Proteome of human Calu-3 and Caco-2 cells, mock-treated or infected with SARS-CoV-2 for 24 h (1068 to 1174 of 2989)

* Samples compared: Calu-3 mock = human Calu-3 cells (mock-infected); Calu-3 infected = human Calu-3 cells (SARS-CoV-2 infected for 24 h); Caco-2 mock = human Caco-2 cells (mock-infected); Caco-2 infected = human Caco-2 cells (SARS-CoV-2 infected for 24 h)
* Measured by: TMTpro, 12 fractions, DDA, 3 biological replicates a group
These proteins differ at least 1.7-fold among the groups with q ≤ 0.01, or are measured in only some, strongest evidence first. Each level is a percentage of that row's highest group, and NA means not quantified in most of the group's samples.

N-acetyl-D-glucosamine kinase (NAGK) [Q9UJ70]: Calu-3 mock = 42, Calu-3 infected = 67, Caco-2 mock = 100, Caco-2 infected = 83; N-alpha-acetyltransferase 50 (NAA50) [Q9GZZ1]: Calu-3 mock = 42, Calu-3 infected = 63, Caco-2 mock = 100, Caco-2 infected = 99; 14-3-3 protein gamma (YWHAG) [P61981]: Calu-3 mock = 41, Calu-3 infected = 82, Caco-2 mock = 100, Caco-2 infected = 100; Hydroxymethylglutaryl-CoA lyase, mitochondrial (HMGCL) [P35914]: Calu-3 mock = 100, Calu-3 infected = 82, Caco-2 mock = 44, Caco-2 infected = 44; Low-density lipoprotein receptor-related protein 2 (LRP2) [P98164]: Calu-3 mock = 45, Calu-3 infected = 44, Caco-2 mock = 100, Caco-2 infected = 87; Trifunctional purine biosynthetic protein adenosine-3 (GART) [P22102]: Calu-3 mock = 43, Calu-3 infected = 69, Caco-2 mock = 98, Caco-2 infected = 100; DnaJ homolog subfamily B member 11 (DNAJB11) [Q9UBS4]: Calu-3 mock = 100, Calu-3 infected = 79, Caco-2 mock = 44, Caco-2 infected = 45; S-methyl-5'-thioadenosine phosphorylase (MTAP) [Q13126]: Calu-3 mock = 40, Calu-3 infected = 100, Caco-2 mock = 46, Caco-2 infected = 43; Protein PBDC1 (PBDC1) [Q9BVG4]: Calu-3 mock = 43, Calu-3 infected = 75, Caco-2 mock = 100, Caco-2 infected = 94; Peptidyl-prolyl cis-trans isomerase A (PPIA) [P62937]: Calu-3 mock = 38, Calu-3 infected = 100, Caco-2 mock = 87, Caco-2 infected = 83; Calponin-3 (CNN3) [Q15417]: Calu-3 mock = 42, Calu-3 infected = 54, Caco-2 mock = 100, Caco-2 infected = 98; RNA-binding motif, single-stranded-interacting protein 2 (RBMS2) [Q15434]: Calu-3 mock = 91, Calu-3 infected = 100, Caco-2 mock = 42, Caco-2 infected = 43; Liprin-beta-1 (PPFIBP1) [Q86W92]: Calu-3 mock = 48, Calu-3 infected = 45, Caco-2 mock = 100, Caco-2 infected = 99; HMG box transcription factor BBX (BBX) [Q8WY36]: Calu-3 mock = 100, Calu-3 infected = 59, Caco-2 mock = 44, Caco-2 infected = 32; Cytochrome c oxidase assembly protein COX20, mitochondrial (COX20) [Q5RI15]: Calu-3 mock = 49, Calu-3 infected = 44, Caco-2 mock = 94, Caco-2 infected = 100; (Lyso)-N-acylphosphatidylethanolamine lipase (ABHD4) [Q8TB40]: Calu-3 mock = 32, Calu-3 infected = 35, Caco-2 mock = 100, Caco-2 infected = 91; Vesicle-associated membrane protein-associated protein A (VAPA) [Q9P0L0]: Calu-3 mock = 100, Calu-3 infected = 76, Caco-2 mock = 45, Caco-2 infected = 44; Proliferating cell nuclear antigen (PCNA) [P12004]: Calu-3 mock = 43, Calu-3 infected = 59, Caco-2 mock = 100, Caco-2 infected = 99; Band 4.1-like protein 3 (EPB41L3) [Q9Y2J2]: Calu-3 mock = 38, Calu-3 infected = 36, Caco-2 mock = 100, Caco-2 infected = 81; Kelch domain-containing protein 7A (KLHDC7A) [Q5VTJ3]: Calu-3 mock = 100, Calu-3 infected = 88, Caco-2 mock = 38, Caco-2 infected = 40; Adenylate cyclase type 7 (ADCY7) [P51828]: Calu-3 mock = 100, Calu-3 infected = 62, Caco-2 mock = 40, Caco-2 infected = 41; Transmembrane protein 41A (TMEM41A) [Q96HV5]: Calu-3 mock = 100, Calu-3 infected = 79, Caco-2 mock = 40, Caco-2 infected = 47; Ras-related protein Ral-A (RALA) [P11233]: Calu-3 mock = 100, Calu-3 infected = 86, Caco-2 mock = 45, Caco-2 infected = 46; NADH-ubiquinone oxidoreductase chain 5 (MT-ND5) [P03915]: Calu-3 mock = 100, Calu-3 infected = 88, Caco-2 mock = 46, Caco-2 infected = 42; Probable N-acetyltransferase 14 (NAT14) [Q8WUY8]: Calu-3 mock = 100, Calu-3 infected = 78, Caco-2 mock = 39, Caco-2 infected = 39; Pseudouridine-5'-phosphatase (PUDP) [Q08623]: Calu-3 mock = 44, Calu-3 infected = 62, Caco-2 mock = 100, Caco-2 infected = 99.
Mth938 domain-containing protein (AAMDC) [Q9H7C9]: Calu-3 mock = 45, Calu-3 infected = 52, Caco-2 mock = 100, Caco-2 infected = 98; Partner of Y14 and mago (PYM1) [Q9BRP8]: Calu-3 mock = 42, Calu-3 infected = 62, Caco-2 mock = 99, Caco-2 infected = 100; Calcium-regulated heat-stable protein 1 (CARHSP1) [Q9Y2V2]: Calu-3 mock = 40, Calu-3 infected = 62, Caco-2 mock = 100, Caco-2 infected = 89; Fas apoptotic inhibitory molecule 1 (FAIM) [Q9NVQ4]: Calu-3 mock = 39, Calu-3 infected = 49, Caco-2 mock = 100, Caco-2 infected = 92; Serine/arginine-rich splicing factor 4 (SRSF4) [Q08170]: Calu-3 mock = 100, Calu-3 infected = 84, Caco-2 mock = 44, Caco-2 infected = 46; SWI/SNF-related matrix-associated actin-dependent regulator of chromatin subfamily E member 1 (SMARCE1) [Q969G3]: Calu-3 mock = 100, Calu-3 infected = 58, Caco-2 mock = 41, Caco-2 infected = 44; Beta-hexosaminidase subunit beta (HEXB) [P07686]: Calu-3 mock = 100, Calu-3 infected = 76, Caco-2 mock = 43, Caco-2 infected = 43; Liprin-alpha-1 (PPFIA1) [Q13136]: Calu-3 mock = 44, Calu-3 infected = 59, Caco-2 mock = 97, Caco-2 infected = 100; Protein-lysine N-trimethyltransferase SMYD5 (SMYD5) [Q6GMV2]: Calu-3 mock = 43, Calu-3 infected = 60, Caco-2 mock = 100, Caco-2 infected = 92; Anterior gradient protein 2 homolog (AGR2) [O95994]: Calu-3 mock = 100, Calu-3 infected = 73, Caco-2 mock = 42, Caco-2 infected = 42; Dynamin-1-like protein (DNM1L) [O00429]: Calu-3 mock = 44, Calu-3 infected = 63, Caco-2 mock = 100, Caco-2 infected = 100; ATP-binding cassette sub-family E member 1 (ABCE1) [P61221]: Calu-3 mock = 42, Calu-3 infected = 68, Caco-2 mock = 100, Caco-2 infected = 95; Nuclear receptor subfamily 2 group F member 6 (NR2F6) [P10588]: Calu-3 mock = 54, Calu-3 infected = 44, Caco-2 mock = 100, Caco-2 infected = 89; Endoplasmic reticulum-Golgi intermediate compartment protein 1 (ERGIC1) [Q969X5]: Calu-3 mock = 100, Calu-3 infected = 90, Caco-2 mock = 44, Caco-2 infected = 47; Ribosome production factor 1 (RPF1) [Q9H9Y2]: Calu-3 mock = 100, Calu-3 infected = 66, Caco-2 mock = 46, Caco-2 infected = 44; Latent-transforming growth factor beta-binding protein 1 (LTBP1) [Q14766]: Calu-3 mock = 52, Calu-3 infected = 37, Caco-2 mock = 78, Caco-2 infected = 100; Deoxyuridine 5'-triphosphate nucleotidohydrolase, mitochondrial (DUT) [P33316]: Calu-3 mock = 41, Calu-3 infected = 61, Caco-2 mock = 97, Caco-2 infected = 100; Beta-1,4-galactosyltransferase 5 (B4GALT5) [O43286]: Calu-3 mock = 100, Calu-3 infected = 39, Caco-2 mock = 58, Caco-2 infected = 61; Reticulocalbin-2 (RCN2) [Q14257]: Calu-3 mock = 100, Calu-3 infected = 80, Caco-2 mock = 46, Caco-2 infected = 42; Stearoyl-CoA desaturase (SCD) [O00767]: Calu-3 mock = 100, Calu-3 infected = 38, Caco-2 mock = 90, Caco-2 infected = 96; Ubiquitin-conjugating enzyme E2 Q1 (UBE2Q1) [Q7Z7E8]: Calu-3 mock = 43, Calu-3 infected = 70, Caco-2 mock = 97, Caco-2 infected = 100; Pyruvate kinase PKM (PKM) [P14618]: Calu-3 mock = 34, Calu-3 infected = 100, Caco-2 mock = 48, Caco-2 infected = 45; Cytochrome b-c1 complex subunit 8 (UQCRQ) [O14949]: Calu-3 mock = 100, Calu-3 infected = 79, Caco-2 mock = 43, Caco-2 infected = 47; Solute carrier family 12 member 3 (SLC12A3) [P55017]: Calu-3 mock = 35, Calu-3 infected = 42, Caco-2 mock = 100, Caco-2 infected = 89; Cell cycle control protein 50A (TMEM30A) [Q9NV96]: Calu-3 mock = 100, Calu-3 infected = 54, Caco-2 mock = 44, Caco-2 infected = 44; (E3-independent) E2 ubiquitin-conjugating enzyme (UBE2O) [Q9C0C9]: Calu-3 mock = 43, Calu-3 infected = 63, Caco-2 mock = 100, Caco-2 infected = 93.
Microtubule cross-linking factor 1 (MTCL1) [Q9Y4B5]: Calu-3 mock = 76, Calu-3 infected = 100, Caco-2 mock = 46, Caco-2 infected = 43; Formin-binding protein 1 (FNBP1) [Q96RU3]: Calu-3 mock = 38, Calu-3 infected = 45, Caco-2 mock = 85, Caco-2 infected = 100; Diphosphoinositol polyphosphate phosphohydrolase NUDT4B (NUDT4B) [A0A024RBG1]: Calu-3 mock = 41, Calu-3 infected = 62, Caco-2 mock = 100, Caco-2 infected = 100; Protein Spindly (SPDL1) [Q96EA4]: Calu-3 mock = 49, Calu-3 infected = 45, Caco-2 mock = 100, Caco-2 infected = 99; Tyrosine-protein kinase Fyn (FYN) [P06241]: Calu-3 mock = 100, Calu-3 infected = 81, Caco-2 mock = 49, Caco-2 infected = 41; GREB1-like protein (GREB1L) [Q9C091]: Calu-3 mock = 44, Calu-3 infected = 48, Caco-2 mock = 99, Caco-2 infected = 100; Galactocerebrosidase (GALC) [P54803]: Calu-3 mock = 100, Calu-3 infected = 84, Caco-2 mock = 45, Caco-2 infected = 46; Cathepsin B (CTSB) [P07858]: Calu-3 mock = 100, Calu-3 infected = 76, Caco-2 mock = 43, Caco-2 infected = 46; Cytosol aminopeptidase (LAP3) [P28838]: Calu-3 mock = 44, Calu-3 infected = 55, Caco-2 mock = 83, Caco-2 infected = 100; UAP56-interacting factor (FYTTD1) [Q96QD9]: Calu-3 mock = 100, Calu-3 infected = 73, Caco-2 mock = 42, Caco-2 infected = 44; 3-oxoacyl-[acyl-carrier-protein] reductase (CBR4) [Q8N4T8]: Calu-3 mock = 100, Calu-3 infected = 82, Caco-2 mock = 41, Caco-2 infected = 43; Interleukin-6 receptor subunit beta (IL6ST) [P40189]: Calu-3 mock = 54, Calu-3 infected = 45, Caco-2 mock = 100, Caco-2 infected = 93; Syntaxin-4 (STX4) [Q12846]: Calu-3 mock = 100, Calu-3 infected = 89, Caco-2 mock = 39, Caco-2 infected = 46; Fructose-1,6-bisphosphatase 1 (FBP1) [P09467]: Calu-3 mock = 52, Calu-3 infected = 100, Caco-2 mock = 44, Caco-2 infected = 41; Angiotensin-converting enzyme 2 (ACE2) [Q9BYF1]: Calu-3 mock = 100, Calu-3 infected = 78, Caco-2 mock = 52, Caco-2 infected = 44; Peroxisomal membrane protein 11B (PEX11B) [O96011]: Calu-3 mock = 100, Calu-3 infected = 84, Caco-2 mock = 46, Caco-2 infected = 45; Nesprin-2 (SYNE2) [Q8WXH0]: Calu-3 mock = 100, Calu-3 infected = 80, Caco-2 mock = 45, Caco-2 infected = 44; Glutathione synthetase (GSS) [P48637]: Calu-3 mock = 44, Calu-3 infected = 83, Caco-2 mock = 100, Caco-2 infected = 98; Coatomer subunit alpha (COPA) [P53621]: Calu-3 mock = 44, Calu-3 infected = 62, Caco-2 mock = 100, Caco-2 infected = 96; E3 ubiquitin-protein ligase TRIP12 (TRIP12) [Q14669]: Calu-3 mock = 100, Calu-3 infected = 80, Caco-2 mock = 45, Caco-2 infected = 48; Calcium uptake protein 1, mitochondrial (MICU1) [Q9BPX6]: Calu-3 mock = 100, Calu-3 infected = 65, Caco-2 mock = 44, Caco-2 infected = 46; SWI/SNF-related matrix-associated actin-dependent regulator of chromatin subfamily A member 1 (SMARCA1) [P28370]: Calu-3 mock = 52, Calu-3 infected = 45, Caco-2 mock = 97, Caco-2 infected = 100; Ganglioside-induced differentiation-associated protein 1 (GDAP1) [Q8TB36]: Calu-3 mock = 100, Calu-3 infected = 79, Caco-2 mock = 42, Caco-2 infected = 48; 1,4-alpha-glucan-branching enzyme (GBE1) [Q04446]: Calu-3 mock = 43, Calu-3 infected = 75, Caco-2 mock = 100, Caco-2 infected = 94; Gametocyte-specific factor 1 (GTSF1) [Q8WW33]: Calu-3 mock = 82, Calu-3 infected = 100, Caco-2 mock = 37, Caco-2 infected = 37; Amidophosphoribosyltransferase (PPAT) [Q06203]: Calu-3 mock = 44, Calu-3 infected = 74, Caco-2 mock = 100, Caco-2 infected = 97.
Aldehyde dehydrogenase family 16 member A1 (ALDH16A1) [Q8IZ83]: Calu-3 mock = 45, Calu-3 infected = 69, Caco-2 mock = 100, Caco-2 infected = 100; Large ribosomal subunit protein uL3m (MRPL3) [P09001]: Calu-3 mock = 100, Calu-3 infected = 66, Caco-2 mock = 44, Caco-2 infected = 43; Macrophage-stimulating protein receptor (MST1R) [Q04912]: Calu-3 mock = 100, Calu-3 infected = 77, Caco-2 mock = 46, Caco-2 infected = 45; SH3 domain-containing kinase-binding protein 1 (SH3KBP1) [Q96B97]: Calu-3 mock = 49, Calu-3 infected = 100, Caco-2 mock = 40, Caco-2 infected = 42; Nascent polypeptide-associated complex subunit alpha (NACA) [Q13765]: Calu-3 mock = 39, Calu-3 infected = 70, Caco-2 mock = 100, Caco-2 infected = 95; Serine/threonine-protein phosphatase 2A activator (PTPA) [Q15257]: Calu-3 mock = 41, Calu-3 infected = 56, Caco-2 mock = 100, Caco-2 infected = 95; N-acetyltransferase ESCO1 (ESCO1) [Q5FWF5]: Calu-3 mock = 30, Calu-3 infected = 49, Caco-2 mock = 100, Caco-2 infected = 92; Transportin-1 (TNPO1) [Q92973]: Calu-3 mock = 43, Calu-3 infected = 60, Caco-2 mock = 97, Caco-2 infected = 100; Fructose-bisphosphate aldolase A (ALDOA) [P04075]: Calu-3 mock = 38, Calu-3 infected = 100, Caco-2 mock = 65, Caco-2 infected = 61; Hippocalcin-like protein 1 (HPCAL1) [P37235]: Calu-3 mock = 100, Calu-3 infected = 88, Caco-2 mock = 45, Caco-2 infected = 47; Cystic fibrosis transmembrane conductance regulator (CFTR) [P13569]: Calu-3 mock = 100, Calu-3 infected = 85, Caco-2 mock = 45, Caco-2 infected = 42; Importin-9 (IPO9) [Q96P70]: Calu-3 mock = 45, Calu-3 infected = 70, Caco-2 mock = 100, Caco-2 infected = 99; Proteasome assembly chaperone 2 (PSMG2) [Q969U7]: Calu-3 mock = 44, Calu-3 infected = 66, Caco-2 mock = 98, Caco-2 infected = 100; Extended synaptotagmin-2 (ESYT2) [A0FGR8]: Calu-3 mock = 100, Calu-3 infected = 85, Caco-2 mock = 47, Caco-2 infected = 45; Condensin complex subunit 3 (NCAPG) [Q9BPX3]: Calu-3 mock = 45, Calu-3 infected = 61, Caco-2 mock = 100, Caco-2 infected = 95; Seizure 6-like protein 2 (SEZ6L2) [Q6UXD5]: Calu-3 mock = 100, Calu-3 infected = 43, Caco-2 mock = 43, Caco-2 infected = 45; Heme-binding protein 1 (HEBP1) [Q9NRV9]: Calu-3 mock = 45, Calu-3 infected = 45, Caco-2 mock = 100, Caco-2 infected = 93; Peptidyl-prolyl cis-trans isomerase FKBP7 (FKBP7) [Q9Y680]: Calu-3 mock = 100, Calu-3 infected = 88, Caco-2 mock = 42, Caco-2 infected = 43; Talin-2 (TLN2) [Q9Y4G6]: Calu-3 mock = 47, Calu-3 infected = 46, Caco-2 mock = 100, Caco-2 infected = 97; Adenosine deaminase (ADA) [P00813]: Calu-3 mock = 42, Calu-3 infected = 61, Caco-2 mock = 91, Caco-2 infected = 100; Sickle tail protein homolog (KIAA1217) [Q5T5P2]: Calu-3 mock = 46, Calu-3 infected = 48, Caco-2 mock = 96, Caco-2 infected = 100; Sulfotransferase 1A4 (SULT1A4) [P0DMN0]: Calu-3 mock = 42, Calu-3 infected = 67, Caco-2 mock = 100, Caco-2 infected = 99; Corrinoid adenosyltransferase MMAB (MMAB) [Q96EY8]: Calu-3 mock = 100, Calu-3 infected = 79, Caco-2 mock = 45, Caco-2 infected = 46; N-alpha-acetyltransferase 10 (NAA10) [P41227]: Calu-3 mock = 44, Calu-3 infected = 70, Caco-2 mock = 100, Caco-2 infected = 100; Procollagen-lysine,2-oxoglutarate 5-dioxygenase 2 (PLOD2) [O00469]: Calu-3 mock = 100, Calu-3 infected = 60, Caco-2 mock = 51, Caco-2 infected = 44; Ankyrin repeat and SOCS box protein 9 (ASB9) [Q96DX5]: Calu-3 mock = 61, Calu-3 infected = 100, Caco-2 mock = 38, Caco-2 infected = 41.
Codanin-1 (CDAN1) [Q8IWY9]: Calu-3 mock = 46, Calu-3 infected = 45, Caco-2 mock = 98, Caco-2 infected = 100; Cysteine and histidine-rich domain-containing protein 1 (CHORDC1) [Q9UHD1]: Calu-3 mock = 30, Calu-3 infected = 42, Caco-2 mock = 100, Caco-2 infected = 84; Cytochrome b-c1 complex subunit 1, mitochondrial (UQCRC1) [P31930]: Calu-3 mock = 100, Calu-3 infected = 79, Caco-2 mock = 44, Caco-2 infected = 47.